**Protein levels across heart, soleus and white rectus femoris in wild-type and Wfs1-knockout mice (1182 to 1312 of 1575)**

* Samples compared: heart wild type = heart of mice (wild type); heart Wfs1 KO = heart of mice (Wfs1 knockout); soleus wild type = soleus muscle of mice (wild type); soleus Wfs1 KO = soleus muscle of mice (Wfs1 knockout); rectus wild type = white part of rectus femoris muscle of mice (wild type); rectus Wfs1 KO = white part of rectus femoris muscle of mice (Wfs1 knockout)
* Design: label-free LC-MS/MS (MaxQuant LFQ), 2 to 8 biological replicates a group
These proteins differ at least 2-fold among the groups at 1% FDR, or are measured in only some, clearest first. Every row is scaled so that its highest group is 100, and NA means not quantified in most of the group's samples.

Dtd1: heart wild type = 23, heart Wfs1 KO = 22, soleus wild type = 47, soleus Wfs1 KO = 100, rectus wild type = 76, rectus Wfs1 KO = 44; Got2: heart wild type = 100, heart Wfs1 KO = 99, soleus wild type = 91, soleus Wfs1 KO = 85, rectus wild type = 31, rectus Wfs1 KO = 82; Xpnpep1: heart wild type = 39, heart Wfs1 KO = 39, soleus wild type = 86, soleus Wfs1 KO = 100, rectus wild type = 49, rectus Wfs1 KO = 65; Pdhb: heart wild type = 100, heart Wfs1 KO = 100, soleus wild type = 67, soleus Wfs1 KO = 53, rectus wild type = 34, rectus Wfs1 KO = 60; Nceh1: heart wild type = 75, heart Wfs1 KO = 100, soleus wild type = 43, soleus Wfs1 KO = 42, rectus wild type = 28, rectus Wfs1 KO = 48; Clcn1: heart wild type = NA, heart Wfs1 KO = NA, soleus wild type = 65, soleus Wfs1 KO = 26, rectus wild type = 100, rectus Wfs1 KO = 48; Hdhd2: heart wild type = 44, heart Wfs1 KO = 41, soleus wild type = 77, soleus Wfs1 KO = 65, rectus wild type = 100, rectus Wfs1 KO = 62; Pitrm1: heart wild type = 76, heart Wfs1 KO = 77, soleus wild type = 61, soleus Wfs1 KO = 100, rectus wild type = 35, rectus Wfs1 KO = 71; Ppid: heart wild type = 62, heart Wfs1 KO = 53, soleus wild type = 71, soleus Wfs1 KO = 34, rectus wild type = 100, rectus Wfs1 KO = 57; Ubxn1: heart wild type = 43, heart Wfs1 KO = 34, soleus wild type = 74, soleus Wfs1 KO = 79, rectus wild type = 100, rectus Wfs1 KO = 70; Cops9: heart wild type = 18, heart Wfs1 KO = 30, soleus wild type = 100, soleus Wfs1 KO = 47, rectus wild type = 84, rectus Wfs1 KO = 47; Mrpl57: heart wild type = 28, heart Wfs1 KO = 31, soleus wild type = 92, soleus Wfs1 KO = 100, rectus wild type = NA, rectus Wfs1 KO = NA; Ass1: heart wild type = NA, heart Wfs1 KO = NA, soleus wild type = 18, soleus Wfs1 KO = 100, rectus wild type = NA, rectus Wfs1 KO = NA; Msra: heart wild type = 94, heart Wfs1 KO = 100, soleus wild type = 39, soleus Wfs1 KO = 57, rectus wild type = 40, rectus Wfs1 KO = 42.
Akap8: heart wild type = 67, heart Wfs1 KO = 53, soleus wild type = 100, soleus Wfs1 KO = 78, rectus wild type = 25, rectus Wfs1 KO = 46; Klhl41: heart wild type = 26, heart Wfs1 KO = 28, soleus wild type = 41, soleus Wfs1 KO = 100, rectus wild type = 42, rectus Wfs1 KO = 40; Nt5c3a: heart wild type = 37, heart Wfs1 KO = 41, soleus wild type = 87, soleus Wfs1 KO = 100, rectus wild type = 67, rectus Wfs1 KO = 60; Canx: heart wild type = 90, heart Wfs1 KO = 93, soleus wild type = 40, soleus Wfs1 KO = 100, rectus wild type = 35, rectus Wfs1 KO = 78; Tmem256: heart wild type = 89, heart Wfs1 KO = 100, soleus wild type = 35, soleus Wfs1 KO = 21, rectus wild type = NA, rectus Wfs1 KO = NA; Mrpl50: heart wild type = 84, heart Wfs1 KO = 100, soleus wild type = 38, soleus Wfs1 KO = 21, rectus wild type = NA, rectus Wfs1 KO = NA; Mrps5: heart wild type = 91, heart Wfs1 KO = 100, soleus wild type = 29, soleus Wfs1 KO = 29, rectus wild type = 36, rectus Wfs1 KO = 30; Tmpo: heart wild type = 91, heart Wfs1 KO = 77, soleus wild type = 22, soleus Wfs1 KO = 83, rectus wild type = 100, rectus Wfs1 KO = 100; Dbi: heart wild type = 31, heart Wfs1 KO = 33, soleus wild type = 78, soleus Wfs1 KO = 100, rectus wild type = 99, rectus Wfs1 KO = 83; Clu: heart wild type = 100, heart Wfs1 KO = 77, soleus wild type = 68, soleus Wfs1 KO = 38, rectus wild type = 32, rectus Wfs1 KO = 34; C8b: heart wild type = 94, heart Wfs1 KO = 29, soleus wild type = 93, soleus Wfs1 KO = 38, rectus wild type = 100, rectus Wfs1 KO = NA; Ssr4: heart wild type = 53, heart Wfs1 KO = 61, soleus wild type = 23, soleus Wfs1 KO = 47, rectus wild type = 60, rectus Wfs1 KO = 100; Clint1: heart wild type = 100, heart Wfs1 KO = 65, soleus wild type = 29, soleus Wfs1 KO = 24, rectus wild type = 33, rectus Wfs1 KO = 34; Sdcbp: heart wild type = 84, heart Wfs1 KO = 100, soleus wild type = 38, soleus Wfs1 KO = 46, rectus wild type = 30, rectus Wfs1 KO = 37.
Clns1a: heart wild type = 33, heart Wfs1 KO = 44, soleus wild type = 84, soleus Wfs1 KO = 87, rectus wild type = 100, rectus Wfs1 KO = 68; Vcp: heart wild type = 49, heart Wfs1 KO = 48, soleus wild type = 70, soleus Wfs1 KO = 92, rectus wild type = 100, rectus Wfs1 KO = 79; Usp5: heart wild type = 46, heart Wfs1 KO = 45, soleus wild type = 86, soleus Wfs1 KO = 80, rectus wild type = 100, rectus Wfs1 KO = 68; U2af1: heart wild type = 100, heart Wfs1 KO = 89, soleus wild type = NA, soleus Wfs1 KO = 39, rectus wild type = NA, rectus Wfs1 KO = NA; Rragc: heart wild type = 40, heart Wfs1 KO = 38, soleus wild type = 54, soleus Wfs1 KO = 55, rectus wild type = 100, rectus Wfs1 KO = 64; Kif1b: heart wild type = 21, heart Wfs1 KO = NA, soleus wild type = 32, soleus Wfs1 KO = 100, rectus wild type = 42, rectus Wfs1 KO = 37; Adk: heart wild type = 84, heart Wfs1 KO = 100, soleus wild type = 87, soleus Wfs1 KO = 60, rectus wild type = 50, rectus Wfs1 KO = 44; Iars2: heart wild type = 100, heart Wfs1 KO = 92, soleus wild type = 63, soleus Wfs1 KO = 62, rectus wild type = 43, rectus Wfs1 KO = 55; Grpel1: heart wild type = 100, heart Wfs1 KO = 94, soleus wild type = 54, soleus Wfs1 KO = 47, rectus wild type = 29, rectus Wfs1 KO = 62; Itpa: heart wild type = 40, heart Wfs1 KO = 45, soleus wild type = 92, soleus Wfs1 KO = 100, rectus wild type = 93, rectus Wfs1 KO = 90; Usp9x: heart wild type = 49, heart Wfs1 KO = 63, soleus wild type = 78, soleus Wfs1 KO = 31, rectus wild type = 100, rectus Wfs1 KO = 55; Mrps28: heart wild type = 85, heart Wfs1 KO = 100, soleus wild type = 53, soleus Wfs1 KO = 26, rectus wild type = 45, rectus Wfs1 KO = 39; Gpcpd1: heart wild type = 28, heart Wfs1 KO = 30, soleus wild type = 23, soleus Wfs1 KO = 26, rectus wild type = 100, rectus Wfs1 KO = 39; Haghl: heart wild type = NA, heart Wfs1 KO = NA, soleus wild type = 19, soleus Wfs1 KO = 100, rectus wild type = 33, rectus Wfs1 KO = 34.
Eif4a2: heart wild type = 49, heart Wfs1 KO = 51, soleus wild type = 48, soleus Wfs1 KO = 66, rectus wild type = 100, rectus Wfs1 KO = 86; Slirp: heart wild type = 100, heart Wfs1 KO = 56, soleus wild type = 47, soleus Wfs1 KO = 22, rectus wild type = 45, rectus Wfs1 KO = 26; Psmd7: heart wild type = 47, heart Wfs1 KO = 48, soleus wild type = 100, soleus Wfs1 KO = 89, rectus wild type = 90, rectus Wfs1 KO = 68; Ube2m: heart wild type = 46, heart Wfs1 KO = 52, soleus wild type = 77, soleus Wfs1 KO = 67, rectus wild type = 100, rectus Wfs1 KO = 74; Ppp2ca: heart wild type = 47, heart Wfs1 KO = 55, soleus wild type = 73, soleus Wfs1 KO = 92, rectus wild type = 100, rectus Wfs1 KO = 77; Tomm34: heart wild type = 35, heart Wfs1 KO = 50, soleus wild type = 97, soleus Wfs1 KO = 20, rectus wild type = 100, rectus Wfs1 KO = 57; Ppa1: heart wild type = 40, heart Wfs1 KO = 42, soleus wild type = 86, soleus Wfs1 KO = 96, rectus wild type = 84, rectus Wfs1 KO = 100; Mtm1: heart wild type = 74, heart Wfs1 KO = 100, soleus wild type = 18, soleus Wfs1 KO = 67, rectus wild type = 43, rectus Wfs1 KO = 70; Psmd11: heart wild type = 46, heart Wfs1 KO = 47, soleus wild type = 89, soleus Wfs1 KO = 70, rectus wild type = 100, rectus Wfs1 KO = 68; Pcnt: heart wild type = NA, heart Wfs1 KO = NA, soleus wild type = NA, soleus Wfs1 KO = 83, rectus wild type = 100, rectus Wfs1 KO = 44; Plbd2: heart wild type = 42, heart Wfs1 KO = 19, soleus wild type = 100, soleus Wfs1 KO = 63, rectus wild type = 39, rectus Wfs1 KO = 72; Cul4a: heart wild type = 42, heart Wfs1 KO = 45, soleus wild type = 60, soleus Wfs1 KO = 34, rectus wild type = 100, rectus Wfs1 KO = 32; Mars1: heart wild type = 44, heart Wfs1 KO = 39, soleus wild type = 53, soleus Wfs1 KO = 57, rectus wild type = 100, rectus Wfs1 KO = 35; Dcun1d2: heart wild type = 46, heart Wfs1 KO = 45, soleus wild type = 54, soleus Wfs1 KO = 38, rectus wild type = 100, rectus Wfs1 KO = 47.
C7: heart wild type = 50, heart Wfs1 KO = 25, soleus wild type = 100, soleus Wfs1 KO = 51, rectus wild type = 88, rectus Wfs1 KO = 59; Atp6v1h: heart wild type = 37, heart Wfs1 KO = 41, soleus wild type = 88, soleus Wfs1 KO = 59, rectus wild type = 100, rectus Wfs1 KO = 90; Fscn1: heart wild type = 97, heart Wfs1 KO = 60, soleus wild type = 43, soleus Wfs1 KO = 100, rectus wild type = 34, rectus Wfs1 KO = 85; Coq6: heart wild type = 100, heart Wfs1 KO = 89, soleus wild type = 59, soleus Wfs1 KO = 55, rectus wild type = 36, rectus Wfs1 KO = 55; Nudt9: heart wild type = 34, heart Wfs1 KO = 41, soleus wild type = 77, soleus Wfs1 KO = 100, rectus wild type = 71, rectus Wfs1 KO = 83; Kgd4: heart wild type = 98, heart Wfs1 KO = 100, soleus wild type = 62, soleus Wfs1 KO = 34, rectus wild type = 38, rectus Wfs1 KO = 37; Ucp3: heart wild type = 41, heart Wfs1 KO = 47, soleus wild type = NA, soleus Wfs1 KO = NA, rectus wild type = 100, rectus Wfs1 KO = 20; Cirbp: heart wild type = 19, heart Wfs1 KO = 26, soleus wild type = 53, soleus Wfs1 KO = 100, rectus wild type = NA, rectus Wfs1 KO = 39; Hsp90b1: heart wild type = 48, heart Wfs1 KO = 42, soleus wild type = 38, soleus Wfs1 KO = 70, rectus wild type = 62, rectus Wfs1 KO = 100; Aimp1: heart wild type = 48, heart Wfs1 KO = 45, soleus wild type = 56, soleus Wfs1 KO = 67, rectus wild type = 100, rectus Wfs1 KO = 56; Txlnb: heart wild type = 74, heart Wfs1 KO = 60, soleus wild type = 100, soleus Wfs1 KO = 76, rectus wild type = 32, rectus Wfs1 KO = 23; Hnrnpa2b1: heart wild type = 76, heart Wfs1 KO = 78, soleus wild type = 58, soleus Wfs1 KO = 86, rectus wild type = 44, rectus Wfs1 KO = 100; Camk2b: heart wild type = 56, heart Wfs1 KO = 52, soleus wild type = 29, soleus Wfs1 KO = 48, rectus wild type = 94, rectus Wfs1 KO = 100; Hsp90ab1: heart wild type = 53, heart Wfs1 KO = 49, soleus wild type = 87, soleus Wfs1 KO = 75, rectus wild type = 100, rectus Wfs1 KO = 70.
Galm: heart wild type = 82, heart Wfs1 KO = 58, soleus wild type = 48, soleus Wfs1 KO = 24, rectus wild type = 100, rectus Wfs1 KO = 64; Isca2: heart wild type = 100, heart Wfs1 KO = 93, soleus wild type = 82, soleus Wfs1 KO = 50, rectus wild type = 36, rectus Wfs1 KO = 66; Sri: heart wild type = 75, heart Wfs1 KO = 88, soleus wild type = 100, soleus Wfs1 KO = 78, rectus wild type = 53, rectus Wfs1 KO = 30; Lactb: heart wild type = 86, heart Wfs1 KO = 100, soleus wild type = 25, soleus Wfs1 KO = 44, rectus wild type = 39, rectus Wfs1 KO = 30; H2-K1: heart wild type = 41, heart Wfs1 KO = 70, soleus wild type = 24, soleus Wfs1 KO = 34, rectus wild type = 27, rectus Wfs1 KO = 100; Gaa: heart wild type = 42, heart Wfs1 KO = 56, soleus wild type = 40, soleus Wfs1 KO = 77, rectus wild type = 100, rectus Wfs1 KO = 91; Myh2: heart wild type = NA, heart Wfs1 KO = NA, soleus wild type = 100, soleus Wfs1 KO = 38, rectus wild type = 35, rectus Wfs1 KO = 24; Ube2k: heart wild type = 30, heart Wfs1 KO = 38, soleus wild type = 66, soleus Wfs1 KO = 54, rectus wild type = 100, rectus Wfs1 KO = 76; Psmb7: heart wild type = 46, heart Wfs1 KO = 47, soleus wild type = 90, soleus Wfs1 KO = 82, rectus wild type = 100, rectus Wfs1 KO = 100; Mpp3: heart wild type = NA, heart Wfs1 KO = NA, soleus wild type = 25, soleus Wfs1 KO = NA, rectus wild type = 100, rectus Wfs1 KO = 43; Rap1a: heart wild type = 82, heart Wfs1 KO = 100, soleus wild type = 51, soleus Wfs1 KO = 31, rectus wild type = 48, rectus Wfs1 KO = 47; Cat: heart wild type = 45, heart Wfs1 KO = 49, soleus wild type = 91, soleus Wfs1 KO = 100, rectus wild type = 27, rectus Wfs1 KO = 68; Hbb-b2: heart wild type = 83, heart Wfs1 KO = 100, soleus wild type = 81, soleus Wfs1 KO = 90, rectus wild type = 45, rectus Wfs1 KO = 79; Kpna4: heart wild type = 47, heart Wfs1 KO = 36, soleus wild type = 57, soleus Wfs1 KO = 46, rectus wild type = 100, rectus Wfs1 KO = 30.
Mrps9: heart wild type = 100, heart Wfs1 KO = 73, soleus wild type = 48, soleus Wfs1 KO = 31, rectus wild type = 30, rectus Wfs1 KO = 30; Alb: heart wild type = 44, heart Wfs1 KO = 50, soleus wild type = 77, soleus Wfs1 KO = 100, rectus wild type = 95, rectus Wfs1 KO = 88; Mrps22: heart wild type = 85, heart Wfs1 KO = 100, soleus wild type = 49, soleus Wfs1 KO = 28, rectus wild type = 24, rectus Wfs1 KO = 33; Gnpnat1: heart wild type = NA, heart Wfs1 KO = NA, soleus wild type = 42, soleus Wfs1 KO = 100, rectus wild type = 25, rectus Wfs1 KO = 65; Hspb8: heart wild type = 100, heart Wfs1 KO = 90, soleus wild type = 44, soleus Wfs1 KO = 87, rectus wild type = 44, rectus Wfs1 KO = 63; Hnrnpdl: heart wild type = 29, heart Wfs1 KO = 28, soleus wild type = 74, soleus Wfs1 KO = 100, rectus wild type = 67, rectus Wfs1 KO = 70; Psmb8: heart wild type = 27, heart Wfs1 KO = 31, soleus wild type = 23, soleus Wfs1 KO = 65, rectus wild type = 31, rectus Wfs1 KO = 100; Ppia: heart wild type = 43, heart Wfs1 KO = 46, soleus wild type = 46, soleus Wfs1 KO = 74, rectus wild type = 100, rectus Wfs1 KO = 76; Senp8: heart wild type = NA, heart Wfs1 KO = NA, soleus wild type = 72, soleus Wfs1 KO = 85, rectus wild type = 100, rectus Wfs1 KO = 36; Suclg1: heart wild type = 100, heart Wfs1 KO = 88, soleus wild type = 64, soleus Wfs1 KO = 46, rectus wild type = 43, rectus Wfs1 KO = 55; Ctsa: heart wild type = 53, heart Wfs1 KO = 54, soleus wild type = 35, soleus Wfs1 KO = 71, rectus wild type = 78, rectus Wfs1 KO = 100; Mfap4: heart wild type = 41, heart Wfs1 KO = 41, soleus wild type = 100, soleus Wfs1 KO = 68, rectus wild type = 21, rectus Wfs1 KO = 20; Mrps30: heart wild type = 75, heart Wfs1 KO = 100, soleus wild type = 53, soleus Wfs1 KO = 50, rectus wild type = 29, rectus Wfs1 KO = 20; Acot9/Acot10: heart wild type = 100, heart Wfs1 KO = 81, soleus wild type = 59, soleus Wfs1 KO = 88, rectus wild type = 26, rectus Wfs1 KO = 74.
Psmb2: heart wild type = 42, heart Wfs1 KO = 43, soleus wild type = 65, soleus Wfs1 KO = 59, rectus wild type = 100, rectus Wfs1 KO = 86; Tmed2: heart wild type = 56, heart Wfs1 KO = 79, soleus wild type = 23, soleus Wfs1 KO = 100, rectus wild type = 31, rectus Wfs1 KO = 43; Txn2: heart wild type = 84, heart Wfs1 KO = 100, soleus wild type = 71, soleus Wfs1 KO = 56, rectus wild type = 36, rectus Wfs1 KO = 49; Fh: heart wild type = 100, heart Wfs1 KO = 83, soleus wild type = 69, soleus Wfs1 KO = 57, rectus wild type = 37, rectus Wfs1 KO = 58; Uchl3/Uchl4: heart wild type = 42, heart Wfs1 KO = 42, soleus wild type = 50, soleus Wfs1 KO = 45, rectus wild type = 100, rectus Wfs1 KO = 47; Tfrc: heart wild type = 100, heart Wfs1 KO = 56, soleus wild type = 29, soleus Wfs1 KO = 49, rectus wild type = 23, rectus Wfs1 KO = 22; Scp2: heart wild type = 71, heart Wfs1 KO = 80, soleus wild type = 69, soleus Wfs1 KO = 80, rectus wild type = 37, rectus Wfs1 KO = 100; Pfkp: heart wild type = 100, heart Wfs1 KO = 76, soleus wild type = 21, soleus Wfs1 KO = 33, rectus wild type = NA, rectus Wfs1 KO = 31; Usp15: heart wild type = 36, heart Wfs1 KO = 35, soleus wild type = 70, soleus Wfs1 KO = 45, rectus wild type = 100, rectus Wfs1 KO = 49; Mrpl15: heart wild type = 86, heart Wfs1 KO = 100, soleus wild type = 79, soleus Wfs1 KO = 57, rectus wild type = 31, rectus Wfs1 KO = 45; Gbp2: heart wild type = 90, heart Wfs1 KO = 84, soleus wild type = 79, soleus Wfs1 KO = 100, rectus wild type = 37, rectus Wfs1 KO = 69; Msn: heart wild type = 63, heart Wfs1 KO = 60, soleus wild type = 82, soleus Wfs1 KO = 100, rectus wild type = 43, rectus Wfs1 KO = 74; Hddc3: heart wild type = 39, heart Wfs1 KO = 35, soleus wild type = 66, soleus Wfs1 KO = 56, rectus wild type = 100, rectus Wfs1 KO = 49; Mpi: heart wild type = 43, heart Wfs1 KO = 45, soleus wild type = 85, soleus Wfs1 KO = 100, rectus wild type = 95, rectus Wfs1 KO = 64.
Xdh: heart wild type = 39, heart Wfs1 KO = 54, soleus wild type = 71, soleus Wfs1 KO = 73, rectus wild type = 47, rectus Wfs1 KO = 100; Osbp: heart wild type = 47, heart Wfs1 KO = 44, soleus wild type = 68, soleus Wfs1 KO = 56, rectus wild type = 100, rectus Wfs1 KO = 60; Ptprz1: heart wild type = 89, heart Wfs1 KO = 100, soleus wild type = 29, soleus Wfs1 KO = 23, rectus wild type = 33, rectus Wfs1 KO = 43; Eef1e1: heart wild type = 40, heart Wfs1 KO = 57, soleus wild type = 67, soleus Wfs1 KO = 57, rectus wild type = 100, rectus Wfs1 KO = 34; Rpn2: heart wild type = 100, heart Wfs1 KO = 82, soleus wild type = 30, soleus Wfs1 KO = 43, rectus wild type = 69, rectus Wfs1 KO = 100; Copb2: heart wild type = 100, heart Wfs1 KO = 90, soleus wild type = 36, soleus Wfs1 KO = 40, rectus wild type = 40, rectus Wfs1 KO = 39; Taldo1: heart wild type = 38, heart Wfs1 KO = 40, soleus wild type = 69, soleus Wfs1 KO = 90, rectus wild type = 67, rectus Wfs1 KO = 100; Rtcb: heart wild type = 100, heart Wfs1 KO = 98, soleus wild type = 47, soleus Wfs1 KO = 42, rectus wild type = 40, rectus Wfs1 KO = 33; Nptn: heart wild type = 30, heart Wfs1 KO = 29, soleus wild type = 47, soleus Wfs1 KO = 62, rectus wild type = 90, rectus Wfs1 KO = 100; Akr1a1: heart wild type = 40, heart Wfs1 KO = 41, soleus wild type = 67, soleus Wfs1 KO = 100, rectus wild type = 66, rectus Wfs1 KO = 79; Gmps: heart wild type = 38, heart Wfs1 KO = 39, soleus wild type = 79, soleus Wfs1 KO = 100, rectus wild type = 64, rectus Wfs1 KO = 70; Dusp23: heart wild type = NA, heart Wfs1 KO = NA, soleus wild type = 23, soleus Wfs1 KO = 25, rectus wild type = 100, rectus Wfs1 KO = 65; Prkn: heart wild type = NA, heart Wfs1 KO = NA, soleus wild type = 30, soleus Wfs1 KO = 71, rectus wild type = 100, rectus Wfs1 KO = 60; Gimap4: heart wild type = 100, heart Wfs1 KO = 71, soleus wild type = 64, soleus Wfs1 KO = 55, rectus wild type = 34, rectus Wfs1 KO = 58.
Nqo2: heart wild type = 42, heart Wfs1 KO = 49, soleus wild type = 60, soleus Wfs1 KO = 71, rectus wild type = 100, rectus Wfs1 KO = 76; Dpp7: heart wild type = NA, heart Wfs1 KO = NA, soleus wild type = 61, soleus Wfs1 KO = 34, rectus wild type = 100, rectus Wfs1 KO = 76; Ppme1: heart wild type = 42, heart Wfs1 KO = 33, soleus wild type = 68, soleus Wfs1 KO = 100, rectus wild type = 82, rectus Wfs1 KO = 63; Tuba4a: heart wild type = 100, heart Wfs1 KO = 91, soleus wild type = 62, soleus Wfs1 KO = 43, rectus wild type = 50, rectus Wfs1 KO = 30; Scarb2: heart wild type = 100, heart Wfs1 KO = 75, soleus wild type = 33, soleus Wfs1 KO = 43, rectus wild type = NA, rectus Wfs1 KO = 24.